## Cecal bile acids in male Wistar rats after gastric bypass, diet-induced obesity, fecal transplant and antibiotics

Cecal contents of male Wistar rats were profiled with a targeted bile acid panel across lean controls, diet-induced obese (DIO) rats given a choice of chow and high-fat diet, and rats that underwent Roux-en-Y gastric bypass (RYGB). Some DIO rats were gavaged weekly with stool from RYGB rats, others with fecal filtrate from lean donors, and a further DIO group was pair-fed to the intake of the lean-filtrate group. Lean, DIO and RYGB rats were also given an antibiotic cocktail of ampicillin, vancomycin, neomycin and metronidazole in their drinking water to deplete the gut microbiota. Gut bacteria deconjugate bile acids and convert primary bile acids such as cholic acid into secondary ones such as deoxycholic acid.

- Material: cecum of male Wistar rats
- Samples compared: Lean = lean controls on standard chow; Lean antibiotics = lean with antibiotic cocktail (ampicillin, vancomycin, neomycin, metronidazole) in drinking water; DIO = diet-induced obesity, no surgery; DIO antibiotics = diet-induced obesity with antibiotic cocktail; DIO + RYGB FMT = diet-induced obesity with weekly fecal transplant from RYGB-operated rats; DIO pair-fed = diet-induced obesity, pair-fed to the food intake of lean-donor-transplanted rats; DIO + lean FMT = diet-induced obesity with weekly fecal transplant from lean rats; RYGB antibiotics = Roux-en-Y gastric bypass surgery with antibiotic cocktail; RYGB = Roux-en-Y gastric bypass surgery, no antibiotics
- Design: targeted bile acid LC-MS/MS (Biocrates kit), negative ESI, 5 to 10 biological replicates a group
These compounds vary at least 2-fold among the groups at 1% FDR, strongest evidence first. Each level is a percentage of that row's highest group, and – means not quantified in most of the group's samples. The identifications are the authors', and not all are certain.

| molecule | Lean | Lean antibiotics | DIO | DIO antibiotics | DIO + RYGB FMT | DIO pair-fed | DIO + lean FMT | RYGB antibiotics | RYGB |
| --- | --- | --- | --- | --- | --- | --- | --- | --- | --- |
| Deoxycholic acid | 41 | 10 | 81 | 5 | 94 | 100 | 68 | <1 | 8 |
| Hyodeoxycholic acid | 27 | <1 | 47 | <1 | 39 | 100 | 43 | <1 | 4 |
| omega-Muricholic acid | 29 | 3 | 40 | 6 | 47 | 100 | 49 | 6 | 26 |
| Taurocholic acid | <1 | 3 | 2 | 100 | 7 | 3 | 4 | 69 | <1 |
| Cholic acid | 2 | 5 | 11 | 100 | 34 | 42 | 12 | 70 | 3 |
| Taurodeoxycholic acid | 6 | 4 | 7 | 82 | 34 | 100 | 27 | 3 | 6 |
| Glycodeoxycholic acid | 7 | 7 | 29 | 25 | 36 | 100 | 25 | 21 | 23 |
| alpha-Muricholic acid | 7 | 100 | 6 | 78 | 11 | 24 | 8 | 35 | 17 |
| beta-Muricholic acid | 32 | 29 | 41 | 77 | 74 | 100 | 57 | 30 | 7 |
| Glycoursodeoxycholic acid | 63 | 11 | 95 | 21 | 55 | 74 | 100 | 47 | 42 |

Deoxycholic and hyodeoxycholic acids are near their lowest in the three antibiotic-treated groups, and are also low in RYGB rats without antibiotics, while taurocholic acid peaks in antibiotic-treated DIO and RYGB rats. In the antibiotic-treated groups this fits loss of bacterial deconjugation and 7α-dehydroxylation. The pair-fed DIO group has the highest levels of several secondary and conjugated secondary bile acids, including deoxycholic, hyodeoxycholic, ω-muricholic and taurodeoxycholic acids.